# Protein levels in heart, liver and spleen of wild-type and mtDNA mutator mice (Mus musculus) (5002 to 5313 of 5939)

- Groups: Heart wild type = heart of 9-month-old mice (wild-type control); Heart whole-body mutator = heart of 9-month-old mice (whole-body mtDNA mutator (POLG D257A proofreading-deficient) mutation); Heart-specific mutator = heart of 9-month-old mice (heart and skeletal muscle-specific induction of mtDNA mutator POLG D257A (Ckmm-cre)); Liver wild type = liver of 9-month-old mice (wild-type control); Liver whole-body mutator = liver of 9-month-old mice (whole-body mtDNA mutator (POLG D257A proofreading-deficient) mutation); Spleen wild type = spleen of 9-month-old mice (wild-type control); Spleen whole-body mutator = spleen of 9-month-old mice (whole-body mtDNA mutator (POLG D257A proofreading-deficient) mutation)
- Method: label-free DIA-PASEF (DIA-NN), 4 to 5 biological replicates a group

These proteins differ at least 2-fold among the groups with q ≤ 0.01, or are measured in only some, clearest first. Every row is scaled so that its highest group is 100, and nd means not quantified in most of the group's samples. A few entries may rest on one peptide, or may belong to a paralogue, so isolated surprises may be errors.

gene	protein	Heart wild type	Heart whole-body mutator	Heart-specific mutator	Liver wild type	Liver whole-body mutator	Spleen wild type	Spleen whole-body mutator
Tsr1	Pre-rRNA-processing protein TSR1 homolog	46	nd	39	60	62	91	100
Fabp5	Fatty acid-binding protein 5	42	70	46	37	54	59	100
Gtpbp2	GTP-binding protein 2	71	78	97	37	35	78	100
Lamtor3	Ragulator complex protein LAMTOR3	100	84	89	50	49	88	75
Fam76b	Protein FAM76B	59	65	nd	nd	36	97	100
Phf8	Histone lysine demethylase PHF8	nd	nd	nd	nd	37	100	79
Hyal1	Hyaluronidase-1	nd	nd	nd	100	80	65	44
Igkv4-70	Anti-MOG Z12 variable light chain	nd	nd	100	59	52	85	37
Gtpbp6	Putative GTP-binding protein 6	100	95	90	72	90	48	43
Ifi207	Interferon activated gene 207	nd	nd	nd	46	60	97	100
Tprkb	EKC/KEOPS complex subunit Tprkb	51	46	57	87	100	81	53
Zeb2	Zinc finger E-box-binding homeobox 2	nd	76	nd	19	39	85	100
Sp4	Transcription factor Sp4	nd	nd	36	nd	nd	100	58
Cant1	Soluble calcium-activated nucleotidase 1	58	58	44	100	94	87	85
Ube2s	Ubiquitin-conjugating enzyme E2 S	47	nd	nd	nd	nd	77	100
Ccn2	CCN family member 2	nd	100	nd	nd	nd	nd	23
Edem3	ER degradation-enhancing alpha-mannosidase-like protein 3	48	100	41	99	99	81	84
Abcg3	ATP-binding cassette sub-family G member 3	nd	nd	nd	22	29	94	100
Sectm1a	Secreted and transmembrane protein 1A	nd	nd	nd	nd	nd	100	31
Tbc1d2b	TBC1 domain family member 2B	44	46	42	49	58	99	100
Mboat7	Membrane-bound acylglycerophosphatidylinositol O-acyltransferase MBOAT7	47	47	50	98	100	52	55
Plekhf1	Pleckstrin homology domain-containing family F member 1	37	50	36	41	39	100	53
Pfkl	ATP-dependent 6-phosphofructokinase, liver type	96	100	94	57	66	48	52
Dtl	Denticleless protein homolog	nd	nd	nd	nd	nd	33	100
Arfip1	Arfaptin-1	57	53	47	70	68	100	66
Kdelr1	ER lumen protein-retaining receptor 1	nd	nd	nd	100	78	37	36
Fam241a	Uncharacterized protein FAM241A	nd	29	34	45	48	48	100
Poglut2	Protein O-glucosyltransferase 2	88	100	94	48	49	47	87
Dop1b	Protein DOP1B	48	64	45	100	89	68	66
Plch1	1-phosphatidylinositol 4,5-bisphosphate phosphodiesterase eta-1	nd	nd	nd	38	35	100	58
Hbb-b2	Hemoglobin subunit beta-2	100	82	76	50	nd	44	27
Plvap	Plasmalemma vesicle-associated protein	47	61	43	66	91	100	92
Washc1	WASH complex subunit 1	42	58	52	79	87	100	86
Pdcd11	Protein RRP5 homolog	48	nd	32	41	45	58	100
Gemin4	Gem-associated protein 4	53	37	31	51	43	60	100
Brpf1	Peregrin	nd	nd	nd	56	33	100	98
Gnl2	Nucleolar GTP-binding protein 2	nd	nd	nd	50	46	80	100
Dlc1	Rho GTPase-activating protein 7	81	100	88	64	68	47	40
RO60	RNA-binding protein Ro60	82	78	100	39	39	55	56
Nfatc3	Nuclear factor of activated T-cells c3 isoform IB-Xa	nd	nd	nd	53	40	100	78
Atp6v0a1	V-type proton ATPase 116 kDa subunit a 1	100	99	85	79	81	49	63
Marco	Macrophage receptor MARCO	nd	nd	nd	nd	100	65	35
Prkca	Protein kinase C alpha type	61	69	62	43	48	88	100
Rrp7a	Ribosomal RNA-processing protein 7 homolog A	nd	nd	32	39	43	66	100
Rbbp6	E3 ubiquitin-protein ligase RBBP6	38	40	46	70	66	100	92
Sppl2b	Signal peptide peptidase-like 2B	nd	32	33	46	42	60	100
Osgepl1	tRNA N6-adenosine threonylcarbamoyltransferase, mitochondrial	95	78	85	66	100	nd	45
Gbp7	Guanylate-binding protein 7	43	50	51	67	79	70	100
Hemk2	Methyltransferase HEMK2	71	100	79	43	50	66	61
Gtf2e1	General transcription factor IIE subunit 1	nd	nd	nd	49	61	85	100
Trav14d-3-dv8	T cell receptor alpha variable 14D-3-DV8	89	70	100	60	44	64	57
Noc3l	Nucleolar complex protein 3 homolog	nd	nd	nd	39	40	61	100
Cers4	Ceramide synthase 4	100	94	99	nd	nd	56	40
Vsig4	V-set and immunoglobulin domain containing 4	nd	nd	nd	55	100	nd	nd
Siglec12	Sialic acid-binding Ig-like lectin 12	nd	nd	nd	43	55	100	96
Polr2c	DNA-directed RNA polymerase II subunit RPB3	46	47	51	65	69	100	94
Trpc4	Short transient receptor potential channel 4	nd	nd	nd	63	42	100	55
Mdc1	Mediator of DNA damage checkpoint protein 1	nd	nd	69	41	37	77	100
Ncoa3	Nuclear receptor coactivator 3	24	19	56	49	66	100	68
Psen1	Presenilin-1	99	98	100	54	48	69	55
Qki	KH domain-containing RNA-binding protein QKI	83	100	97	54	49	86	94
Higd2a	HIG1 domain family member 2A	73	84	100	42	nd	nd	31
Ckap2l	Cytoskeleton-associated protein 2-like	nd	nd	nd	nd	nd	35	100
Ssbp3	Single-stranded DNA-binding protein 3	44	42	38	47	38	66	100
Nsrp1	Nuclear speckle splicing regulatory protein 1	nd	nd	nd	33	37	100	81
Stxbp6	Syntaxin-binding protein 6	100	80	71	84	74	39	42
Rps26	Small ribosomal subunit protein eS26	55	52	46	76	100	76	100
Itgax	Integrin alpha-X	nd	nd	nd	nd	nd	100	48
F13b	Coagulation factor XIII B chain	100	92	82	78	64	55	32
Cdk2ap1/Cdk2ap2	Cyclin-dependent kinase 2-associated protein 1	nd	nd	nd	53	45	100	92
Ppp1r14a	Protein phosphatase 1 regulatory subunit 14A	nd	69	54	39	46	100	81
H2ac4/H2ac6/H2ac7/…	Histone H2A type 1-B	46	50	46	50	48	100	60
Zer1	Protein zer-1 homolog	100	90	99	73	62	65	49
Gstp3	Glutathione S-transferase	nd	nd	nd	90	100	68	26
Hdac4	Histone deacetylase 4	87	80	79	50	54	100	91
Yrdc	Threonylcarbamoyl-AMP synthase	63	64	100	49	nd	30	39
Wasl	Actin nucleation-promoting factor WASL	88	64	66	96	100	61	49
Prkd3	Serine/threonine-protein kinase D3	nd	nd	nd	82	100	54	40
Eif4b	Eukaryotic translation initiation factor 4B	46	39	38	65	51	99	100
Fkbp15	FK506-binding protein 15	41	59	41	70	69	100	84
Ssh1	Protein phosphatase Slingshot homolog 1	nd	65	53	41	44	100	66
Mtdh	Protein LYRIC	39	40	40	100	82	87	82
Ikzf3	Zinc finger protein Aiolos	nd	nd	nd	nd	nd	100	33
Cd300a	CMRF35-like molecule 8	nd	nd	nd	nd	38	98	100
Polr2d	DNA-directed RNA polymerase II subunit RPB4	nd	38	45	57	58	100	89
Polrmt	DNA-directed RNA polymerase, mitochondrial	96	100	98	77	85	45	61
Cyp2b10	Cytochrome P450 2B10	77	56	49	100	63	nd	21
Tlr9	Toll-like receptor 9	nd	nd	nd	nd	nd	100	49
Afg2b	ATPase family gene 2 protein homolog B	100	96	97	66	56	41	41
Thoc1	THO complex subunit 1	46	42	52	75	69	85	100
Rbp7	Retinoid-binding protein 7	39	100	42	nd	nd	nd	nd
Dusp28	Dual specificity phosphatase 28	100	83	79	53	49	35	nd
Tinagl1	Tubulointerstitial nephritis antigen-like	86	100	87	90	69	39	44
Hectd3	E3 ubiquitin-protein ligase HECTD3	61	47	51	100	93	61	62
Ttf2	Transcription termination factor 2	nd	nd	43	57	38	67	100
Dda1	DET1- and DDB1-associated protein 1	nd	nd	nd	48	36	91	100
Narf	Nuclear prelamin A recognition factor	97	100	82	71	75	42	80
Wwox	WW domain-containing oxidoreductase	75	65	66	90	100	46	88
Psmg4	Proteasome assembly chaperone 4	51	41	37	65	81	84	100
Ulk3	Serine/threonine-protein kinase ULK3	100	90	75	47	46	41	39
Senp7	Sentrin-specific protease 7	26	nd	nd	35	50	100	71
Pitpnm1	Membrane-associated phosphatidylinositol transfer protein 1	59	72	97	43	43	100	94
Itgb2l	Integrin beta-2-like protein	nd	nd	nd	nd	nd	37	100
Fes	Tyrosine-protein kinase Fes/Fps	nd	nd	nd	57	41	87	100
Gnb1	Guanine nucleotide-binding protein G(I)/G(S)/G(T) subunit beta-1	77	100	71	50	56	81	55
Lin54	Protein lin-54 homolog	nd	nd	nd	54	38	69	100
Ctsw	Cathepsin W	nd	nd	nd	nd	nd	100	44
Znf143	Zinc finger protein 143	42	47	59	43	39	100	77
Pole3	DNA polymerase epsilon subunit 3	nd	nd	nd	54	42	78	100
Eif4enif1	Eukaryotic translation initiation factor 4E transporter	61	64	78	50	54	100	92
Pcsk1n	ProSAAS	100	99	89	nd	nd	56	40
Ppp4r1	Serine/threonine-protein phosphatase 4 regulatory subunit 1	50	50	52	75	71	81	100
Dchs1	Protocadherin-16	100	75	nd	nd	nd	45	31
Rmnd5a	E3 ubiquitin-protein ligase RMND5A	73	45	57	98	100	64	72
Them7	Novel Thioesterase superfamily domain and Saposin A-type domain containing protein (0610012H03Rik)	53	45	61	35	36	100	55
Stat2	Signal transducer and activator of transcription	nd	36	65	65	67	89	100
Ilkap	Integrin-linked kinase-associated serine/threonine phosphatase 2C	48	42	41	62	56	100	92
Ppcdc	Phosphopantothenoylcysteine decarboxylase	100	90	84	85	72	52	46
Ubp1	Upstream-binding protein 1	48	50	65	100	83	90	100
Gng7	Guanine nucleotide-binding protein G(I)/G(S)/G(O) subunit gamma-7	100	nd	81	nd	nd	37	35
Zpr1	Zinc finger protein ZPR1	42	50	45	50	47	83	100
Igkv4-63	Immunoglobulin kappa variable 4-63	76	38	78	45	30	100	28
Mcpt4	Mast cell protease 4	89	98	100	nd	nd	91	33
Gata1	Erythroid transcription factor	nd	nd	nd	nd	nd	35	100
Clu	Clusterin	88	100	76	54	50	58	40
Ctla2a	Protein CTLA-2-alpha	nd	30	nd	nd	nd	50	100
Nova2	RNA-binding protein Nova-2	100	88	82	41	58	65	60
Calhm2	Calcium homeostasis modulator protein 2	nd	nd	nd	nd	38	100	67
Fbh1	F-box DNA helicase 1	nd	nd	nd	83	100	38	30
Ubxn4	UBX domain-containing protein 4	74	62	67	100	84	41	46
Ttc32	Tetratricopeptide repeat protein 32	33	64	31	100	80	nd	39
Znf148	Zinc finger protein 148	52	40	62	41	42	100	63
Igk	Igk protein	67	56	100	56	40	70	35
Cdc23	Cell division cycle protein 23 homolog	61	55	57	50	49	82	100
Nup88	Nuclear pore complex protein Nup88	61	45	50	57	61	83	100
Eef1b	Elongation factor 1-beta	38	46	38	100	71	73	98
Soat1	Sterol O-acyltransferase 1	nd	nd	nd	39	72	100	88
Cdc34	Ubiquitin-conjugating enzyme E2 R1	100	93	97	79	72	49	62
Terf2	Telomeric repeat-binding factor 2	nd	nd	83	46	41	100	83
Oas1a	2'-5'-oligoadenylate synthase 1A	48	47	50	48	94	60	100
Nat9	Alpha/beta-tubulin-N-acetyltransferase 9	nd	nd	nd	100	83	43	52
Tpr	Nucleoprotein TPR	46	49	44	60	56	89	100
Gzma	Granzyme A	nd	nd	nd	nd	37	100	48
Tcf7	Transcription factor 7	nd	nd	nd	nd	nd	100	38
Slc35b1	Solute carrier family 35 member B1	53	42	38	100	57	41	41
Recql	ATP-dependent DNA helicase Q1	nd	75	nd	nd	40	97	100
Siglec10	Sialic acid-binding Ig-like lectin 10	nd	nd	nd	nd	nd	100	37
Napsa	Napsin-A	nd	nd	nd	44	48	100	67
Serpinb2	Plasminogen activator inhibitor 2, macrophage	nd	61	nd	nd	24	49	100
Pde8a	High affinity cAMP-specific and IBMX-insensitive 3',5'-cyclic phosphodiesterase 8A	nd	100	nd	76	81	46	42
Nat8	N-acetyltransferase 8	nd	nd	nd	100	16	22	nd
Q80X32	UPF0461 protein C5orf24 homolog	43	48	40	65	86	100	55
Polr1c	DNA-directed RNA polymerases I and III subunit RPAC1	49	43	35	53	61	70	100
Mycbp2	E3 ubiquitin-protein ligase MYCBP2	55	72	67	42	65	100	97
Map4k2	Mitogen-activated protein kinase kinase kinase kinase 2	75	67	64	48	42	100	51
Ddx24	ATP-dependent RNA helicase DDX24	43	nd	nd	47	52	71	100
Tmem161b	Transmembrane protein 161B	100	73	92	61	57	39	58
Mindy1	Ubiquitin carboxyl-terminal hydrolase MINDY-1	65	71	57	100	85	48	53
Pros1	Vitamin K-dependent protein S	70	67	63	42	54	83	100
Alox5	Polyunsaturated fatty acid 5-lipoxygenase	100	79	88	nd	28	52	88
Ube2b	Ubiquitin-conjugating enzyme E2 B	97	100	92	46	51	58	46
M6pr	Cation-dependent mannose-6-phosphate receptor	46	62	49	83	86	100	92
Dclk2	Serine/threonine-protein kinase DCLK2	nd	nd	nd	nd	nd	100	40
Ifi205a	Interferon-activable protein 205-A	64	57	62	41	48	100	68
Pcolce	Procollagen C-endopeptidase enhancer 1	76	100	72	nd	39	57	46
Fnip2	Folliculin-interacting protein 2	nd	nd	nd	47	34	41	100
Madd	MAP kinase-activating death domain protein	43	64	49	63	56	100	77
Thg1l	Probable tRNA(His) guanylyltransferase	85	78	80	47	55	82	100
Sdhaf3	Succinate dehydrogenase assembly factor 3, mitochondrial	100	98	82	44	37	nd	nd
Tmem62	Transmembrane protein 62	nd	nd	nd	100	85	41	27
Ddx3y	ATP-dependent RNA helicase DDX3Y	84	73	82	100	96	47	47
Rbl1	Retinoblastoma-like protein 1	nd	nd	nd	nd	nd	49	100
Idua	Alpha-L-iduronidase	82	82	100	39	85	78	91
Bgn	Biglycan	80	100	83	66	33	93	56
Dus1l	tRNA-dihydrouridine(16/17) synthase [NAD(P)(+)]-like	nd	nd	nd	nd	100	44	64
Ncaph	Condensin complex subunit 2	nd	nd	nd	nd	nd	45	100
Tmem234	Transmembrane protein 234	86	73	75	88	100	30	55
Mxra7	Matrix-remodeling-associated protein 7	49	100	85	40	37	82	71
Adgrf5	Adhesion G protein-coupled receptor F5	84	100	78	59	52	46	nd
Itga4	Integrin alpha-4	nd	nd	nd	nd	35	77	100
Bub1b	Mitotic checkpoint serine/threonine-protein kinase BUB1 beta	nd	nd	nd	nd	nd	48	100
Pogz	Pogo transposable element with ZNF domain	41	51	48	57	51	100	88
Chmp1a	Charged multivesicular body protein 1a	37	37	37	67	82	100	71
Ly6d	Lymphocyte antigen 6D	nd	nd	nd	nd	nd	100	40
Ddx49	Probable ATP-dependent RNA helicase DDX49	nd	nd	nd	49	40	80	100
Eif3m	Eukaryotic translation initiation factor 3 subunit M	50	48	57	100	93	61	92
Pick1	PRKCA-binding protein	74	92	100	nd	nd	39	57
Ptpn2	Tyrosine-protein phosphatase non-receptor type 2	67	62	72	52	48	89	100
Zhx2	Zinc fingers and homeoboxes protein 2	nd	37	60	97	95	100	64
Zhx3	Zinc fingers and homeoboxes protein 3	nd	nd	nd	100	100	45	51
Hpse	Heparanase	nd	nd	nd	41	43	100	83
Ppp2r1b	Serine/threonine-protein phosphatase 2A 65 kDa regulatory subunit A beta isoform	70	30	33	45	43	62	100
Pxk	PX domain-containing protein kinase-like protein	49	46	55	61	51	100	49
Crlf2	Cytokine receptor-like factor 2	nd	49	nd	45	41	100	76
Tmed7	Transmembrane emp24 domain-containing protein 7	56	53	49	100	85	53	49
Clca4a	Calcium-activated chloride channel regulator 4A	86	100	98	70	55	52	48
Alg10b	Dol-P-Glc:Glc(2)Man(9)GlcNAc(2)-PP-Dol alpha-1,2-glucosyltransferase	47	53	61	100	74	46	49
Nfxl1	Nuclear transcription factor, X-box binding-like 1	nd	29	nd	100	93	68	78
Fcgrt	IgG receptor FcRn large subunit p51	44	47	49	90	100	58	66
Kmt2a	Histone-lysine N-methyltransferase 2A	nd	nd	nd	27	21	100	71
Dnajb5	DnaJ homolog subfamily B member 5	84	100	85	nd	nd	38	nd
Fbxw9	F-box/WD repeat-containing protein 9	nd	nd	nd	99	100	nd	46
Gmds	GDP-mannose 4,6 dehydratase	69	80	62	49	52	100	83
Agpat4	1-acyl-sn-glycerol-3-phosphate acyltransferase delta	82	77	78	41	47	100	62
Tgfbrap1	Transforming growth factor-beta receptor-associated protein 1	48	nd	51	97	100	71	66
Rab43	Ras-related protein Rab-43	nd	30	87	100	96	98	79
Myo9a	Unconventional myosin-IXa	nd	44	52	54	53	100	78
Slc12a9	Solute carrier family 12 member 9	52	75	46	75	84	100	87
Llgl1	Lethal(2) giant larvae protein homolog 1	95	100	88	48	50	88	71
Gm12185	Predicted gene 12185	nd	nd	nd	nd	36	100	54
Rnasel	2-5A-dependent ribonuclease	nd	nd	25	24	37	69	100
Pde3b	cGMP-inhibited 3',5'-cyclic phosphodiesterase 3B	nd	nd	nd	88	100	40	39
Ing1	Inhibitor of growth protein 1	nd	nd	47	36	41	100	82
F7	Coagulation factor VII	nd	nd	49	100	86	49	62
Sft2d2	Vesicle transport protein SFT2B	54	62	63	100	90	70	44
C2	Complement C2	100	75	96	79	85	57	44
Zdhhc17	Palmitoyltransferase ZDHHC17	92	78	100	59	65	42	55
Ppp4r3a	Serine/threonine-protein phosphatase 4 regulatory subunit 3A	41	44	47	68	76	88	100
Rif1	Telomere-associated protein RIF1	nd	nd	nd	32	26	52	100
Mcc	Mutated in colorectal cancers	nd	100	nd	83	74	42	nd
Pnpla7	Patatin-like phospholipase domain-containing protein 7	86	58	57	77	100	45	59
Gon4l	GON-4-like protein	nd	nd	44	38	33	91	100
Znrf2	E3 ubiquitin-protein ligase ZNRF2	60	50	59	100	73	59	34
Zfpm1	Zinc finger protein ZFPM1	nd	nd	nd	60	53	41	100
H2-Oa	Histocompatibility 2, O region alpha locus	nd	nd	nd	nd	nd	100	27
Ints12	Integrator complex subunit 12	nd	nd	nd	38	38	100	80
Hat1	Histone acetyltransferase type B catalytic subunit	nd	40	34	43	37	68	100
Rcn1	Reticulocalbin-1	61	68	65	44	50	100	82
Slfn14	Protein SLFN14	nd	nd	nd	nd	37	67	100
Cmtm7	CKLF-like MARVEL transmembrane domain-containing protein 7	76	72	54	27	nd	100	97
Rab31	Ras-related protein Rab-31	55	69	61	48	46	84	100
Ctdspl2	CTD small phosphatase-like protein 2	nd	nd	nd	37	52	100	95
Qsox2	Sulfhydryl oxidase 2	99	98	100	81	72	44	55
Kirrel1	Kin of IRRE-like protein 1	100	52	50	nd	nd	50	34
Usb1	U6 snRNA phosphodiesterase 1	nd	36	nd	48	45	100	62
Gemin5	Gem-associated protein 5	45	43	42	42	41	55	100
Golt1b	Vesicle transport protein GOT1B	100	74	90	54	38	88	97
Sbf2	Myotubularin-related protein 13	100	91	84	46	52	62	58
Rsf1	Remodeling and spacing factor 1	nd	64	100	43	45	85	78
Cntrob	Centrobin	89	71	100	49	33	75	77
Rhbg	Ammonium transporter Rh type B	nd	nd	26	100	57	nd	nd
Tipin	TIMELESS-interacting protein	nd	nd	nd	nd	nd	47	100
Xylt2	Xylosyltransferase 2	nd	nd	nd	99	100	32	33
Daxx	Death domain-associated protein 6	nd	nd	nd	nd	46	100	90
Gpn1	GPN-loop GTPase 1	67	nd	100	40	48	49	49
Map3k5	Mitogen-activated protein kinase kinase kinase 5	100	79	87	79	75	69	50
Nlrc4	NLR family CARD domain-containing protein 4	72	nd	nd	74	100	33	29
Iglc2	Ig lambda-2 chain C region	79	44	100	50	37	86	45
Ca8	Carbonic anhydrase-related protein	50	55	48	100	87	nd	nd
Krt7	Keratin, type II cytoskeletal 7	29	47	38	35	30	100	65
Noc2l	Nucleolar complex protein 2 homolog	nd	38	43	40	43	63	100
Tssc4	U5 small nuclear ribonucleoprotein TSSC4	55	nd	53	45	43	100	74
Tsku	Tsukushi	nd	nd	nd	100	61	37	nd
Wipf2	WAS/WASL-interacting protein family member 2	84	nd	73	100	76	58	41
Ring1	E3 ubiquitin-protein ligase RING1	46	49	57	73	73	100	89
Kif11	Kinesin-like protein KIF11	nd	nd	nd	nd	nd	46	100
Fndc3a	Fibronectin type-III domain-containing protein 3A	nd	nd	nd	100	84	51	42
Hmgn5	High mobility group nucleosome-binding domain-containing protein 5	42	47	49	100	100	83	90
Rpusd2	Pseudouridylate synthase RPUSD2	nd	67	nd	41	45	69	100
Nfix	Nuclear factor 1 X-type	93	99	87	100	88	46	58
Ppl	Periplakin	88	87	85	92	100	61	42
St7	Suppressor of tumorigenicity 7 protein	nd	nd	69	100	88	42	68
Tcp11l1	T-complex protein 11-like protein 1	52	62	59	36	45	78	100
Ttc27	Tetratricopeptide repeat protein 27	46	52	62	57	47	55	100
Men1	Menin	100	81	94	46	40	79	66
Bms1	BMS1 homolog, ribosome assembly protein (Yeast)	nd	50	46	50	45	63	100
Ash2l	Set1/Ash2 histone methyltransferase complex subunit ASH2	nd	55	48	54	50	100	96
Nfatc1	Nuclear factor of activated T-cells, cytoplasmic 1	nd	45	34	35	35	100	58
Ube2f	NEDD8-conjugating enzyme UBE2F	99	100	86	50	53	67	64
Fam76a	Protein FAM76A	nd	nd	nd	42	48	100	88
Rapgef6	Rap guanine nucleotide exchange factor (GEF) 6	nd	nd	73	41	37	100	72
Cpsf2	Cleavage and polyadenylation specificity factor subunit 2	42	47	40	61	57	98	100
Ccdc117	Coiled-coil domain-containing protein 117	nd	nd	nd	49	45	92	100
Dpagt1	UDP-N-acetylglucosamine--dolichyl-phosphate N-acetylglucosaminephosphotransferase	nd	nd	nd	100	96	37	41
Ncbp3	Nuclear cap-binding protein subunit 3	57	nd	48	46	48	100	71
Ptrh1	Probable peptidyl-tRNA hydrolase	99	100	89	nd	80	38	40
Zfand2b	AN1-type zinc finger protein 2B	39	51	65	87	85	84	100
Gid4	Glucose-induced degradation protein 4 homolog	40	50	43	71	58	78	100
Gskip	GSK3B-interacting protein	43	nd	nd	nd	nd	100	89
Ikbip	Inhibitor of nuclear factor kappa-B kinase-interacting protein	67	100	68	43	48	87	95
Dctn2	Dynactin subunit 2	89	100	86	50	46	76	71
Myo19	Unconventional myosin-XIX	nd	nd	nd	100	93	25	48
Hspa1b/Hspa1a	Heat shock 70 kDa protein 1B	62	44	56	100	70	77	46
Arhgef37	Rho guanine nucleotide exchange factor 37	nd	nd	nd	82	100	46	37
Gpalpp1	GPALPP motifs-containing protein 1	47	41	39	45	44	100	81
Arpp19	cAMP-regulated phosphoprotein 19	86	88	79	45	41	100	75
Gng5	Guanine nucleotide-binding protein G(I)/G(S)/G(O) subunit gamma-5	82	95	89	55	42	100	65
Tgfbr2	TGF-beta receptor type-2	nd	74	74	49	40	100	77
Itprid2	Protein ITPRID2	53	nd	61	100	88	44	47
Tacc3	Transforming acidic coiled-coil-containing protein 3	nd	nd	nd	nd	nd	39	100
Snx33	Sorting nexin-33	100	nd	55	49	45	42	30
Nectin3	Nectin-3	nd	nd	nd	100	86	37	nd
Bach2	Transcription regulator protein BACH2	nd	nd	nd	nd	nd	100	29
Cbfa2t3	Protein CBFA2T3	nd	nd	nd	nd	nd	44	100
Scarf2	Scavenger receptor class F member 2	nd	nd	nd	nd	43	100	71
Srd5a1	3-oxo-5-alpha-steroid 4-dehydrogenase 1	nd	nd	nd	100	44	nd	nd
Q3U6N9	UPF0488 protein C8orf33 homolog	nd	nd	nd	58	45	100	91
Abl2	Tyrosine-protein kinase ABL2	78	87	63	45	47	85	100
Rpl7l1	Large ribosomal subunit protein uL30-like 1	41	39	38	53	50	87	100
Sh3gl1	Endophilin-A2	52	64	59	54	49	99	100
Ccdc186	Coiled-coil domain-containing protein 186	nd	nd	100	44	31	73	62
Nfrkb	Nuclear factor related to kappa-B-binding protein	nd	nd	nd	35	45	100	82
Cd37	Leukocyte antigen CD37	nd	nd	nd	nd	nd	100	43
Dennd3	DENN domain-containing protein 3	73	75	62	49	43	100	68
Stx17	Syntaxin-17	100	86	82	63	65	44	58
Tarbp2	RISC-loading complex subunit TARBP2	100	85	82	71	56	44	68
Aldoc	Fructose-bisphosphate aldolase C	32	36	35	50	100	33	23
Nudt16l1	Tudor-interacting repair regulator protein	56	69	68	51	48	100	83
Gpatch4	G patch domain-containing protein 4	nd	nd	nd	nd	37	53	100
Abl1	Tyrosine-protein kinase ABL1	nd	nd	nd	100	33	49	60
Pdap1	28 kDa heat- and acid-stable phosphoprotein	41	41	33	52	48	69	100
Septin5	Septin-5	97	100	74	48	47	62	83